== Aortic arch proteome of wild-type and Lmna G609G progeria mice with intact, heterozygous or absent Mmp13 ==

Mice homozygous for the Lmna G609G mutation make progerin, the toxic lamin A variant behind Hutchinson-Gilford progeria syndrome, and lose smooth muscle cells from large arteries. MMP13 is a collagen-degrading metalloprotease thought to drive this loss under arterial flow. Aortic arches from wild-type mice and from progeria mice carrying two, one or no functional Mmp13 copies were taken at 10 weeks of age and analysed from formalin-fixed, paraffin-embedded sections.

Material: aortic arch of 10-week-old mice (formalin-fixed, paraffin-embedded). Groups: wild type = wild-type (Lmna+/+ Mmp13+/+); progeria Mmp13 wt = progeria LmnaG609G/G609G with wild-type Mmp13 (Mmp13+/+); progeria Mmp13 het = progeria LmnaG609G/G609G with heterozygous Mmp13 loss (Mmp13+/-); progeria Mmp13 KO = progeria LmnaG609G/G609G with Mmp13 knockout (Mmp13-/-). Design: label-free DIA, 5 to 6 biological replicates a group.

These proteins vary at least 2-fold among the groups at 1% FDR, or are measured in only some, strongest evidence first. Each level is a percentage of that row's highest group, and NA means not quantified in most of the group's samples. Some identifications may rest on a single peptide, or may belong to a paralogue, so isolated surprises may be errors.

- Tnc | wild type = 11, progeria Mmp13 wt = 60, progeria Mmp13 het = 48, progeria Mmp13 KO = 100
- Mbl2 | wild type = 18, progeria Mmp13 wt = 84, progeria Mmp13 het = 55, progeria Mmp13 KO = 100
- Myh9 | wild type = 32, progeria Mmp13 wt = 82, progeria Mmp13 het = 100, progeria Mmp13 KO = 93
- Htra1 | wild type = 29, progeria Mmp13 wt = 86, progeria Mmp13 het = 62, progeria Mmp13 KO = 100
- Vtn | wild type = 32, progeria Mmp13 wt = 57, progeria Mmp13 het = 67, progeria Mmp13 KO = 100
- Fmo2 | wild type = 100, progeria Mmp13 wt = 40, progeria Mmp13 het = 36, progeria Mmp13 KO = 39
- Vcam1 | wild type = 34, progeria Mmp13 wt = 79, progeria Mmp13 het = 85, progeria Mmp13 KO = 100
- Ckb | wild type = 100, progeria Mmp13 wt = 45, progeria Mmp13 het = 47, progeria Mmp13 KO = 38
- Cryab | wild type = 24, progeria Mmp13 wt = 80, progeria Mmp13 het = 63, progeria Mmp13 KO = 100
- Lmnb1 | wild type = 100, progeria Mmp13 wt = 40, progeria Mmp13 het = 42, progeria Mmp13 KO = 40
- Myl9 | wild type = 100, progeria Mmp13 wt = 48, progeria Mmp13 het = 43, progeria Mmp13 KO = 43
- S100a4 | wild type = 43, progeria Mmp13 wt = 84, progeria Mmp13 het = 92, progeria Mmp13 KO = 100
- Synpo2l | wild type = 100, progeria Mmp13 wt = 41, progeria Mmp13 het = 27, progeria Mmp13 KO = 38
- Ccn2 | wild type = 32, progeria Mmp13 wt = 71, progeria Mmp13 het = 79, progeria Mmp13 KO = 100
- Gucy1a1 | wild type = 100, progeria Mmp13 wt = 43, progeria Mmp13 het = 49, progeria Mmp13 KO = 49
- Hspa5 | wild type = 46, progeria Mmp13 wt = 92, progeria Mmp13 het = 100, progeria Mmp13 KO = 95
- Slc3a2 | wild type = 46, progeria Mmp13 wt = 91, progeria Mmp13 het = 100, progeria Mmp13 KO = 99
- Clasrp | wild type = 100, progeria Mmp13 wt = 54, progeria Mmp13 het = 52, progeria Mmp13 KO = 49
- Nes | wild type = 43, progeria Mmp13 wt = 85, progeria Mmp13 het = 100, progeria Mmp13 KO = 93
- Fam118a | wild type = 34, progeria Mmp13 wt = 89, progeria Mmp13 het = 77, progeria Mmp13 KO = 100
- Eml2 | wild type = 100, progeria Mmp13 wt = 46, progeria Mmp13 het = 62, progeria Mmp13 KO = 51
- Fn1 | wild type = 43, progeria Mmp13 wt = 73, progeria Mmp13 het = 90, progeria Mmp13 KO = 100
- Zfyve19 | wild type = 100, progeria Mmp13 wt = 53, progeria Mmp13 het = 49, progeria Mmp13 KO = 56
- Dnajc3 | wild type = 47, progeria Mmp13 wt = 100, progeria Mmp13 het = 96, progeria Mmp13 KO = 98
- Gstm1 | wild type = 100, progeria Mmp13 wt = 50, progeria Mmp13 het = 60, progeria Mmp13 KO = 51
- Mgp | wild type = 46, progeria Mmp13 wt = 97, progeria Mmp13 het = 84, progeria Mmp13 KO = 100
- Htra3 | wild type = 46, progeria Mmp13 wt = 81, progeria Mmp13 het = 78, progeria Mmp13 KO = 100
- Timp3 | wild type = 48, progeria Mmp13 wt = 93, progeria Mmp13 het = 69, progeria Mmp13 KO = 100
- Tmed1 | wild type = 45, progeria Mmp13 wt = 96, progeria Mmp13 het = 77, progeria Mmp13 KO = 100
- Plg | wild type = 49, progeria Mmp13 wt = 48, progeria Mmp13 het = 61, progeria Mmp13 KO = 100

Matrix and injury-response proteins such as tenascin C, CCN2, fibronectin and VCAM1 are higher in all three progeria genotypes than in wild type, whereas lamin B1 and smooth muscle proteins such as myosin regulatory light chain 9, guanylate cyclase subunit alpha-1 and synaptopodin 2-like are highest in wild type. Lower lamin B1 is a known feature of progerin-expressing and senescent cells, and the drop in contractile proteins fits the smooth muscle cell loss seen in this model. Plasma proteins such as mannose-binding protein C, vitronectin and plasminogen can reflect blood retained in the vessel wall.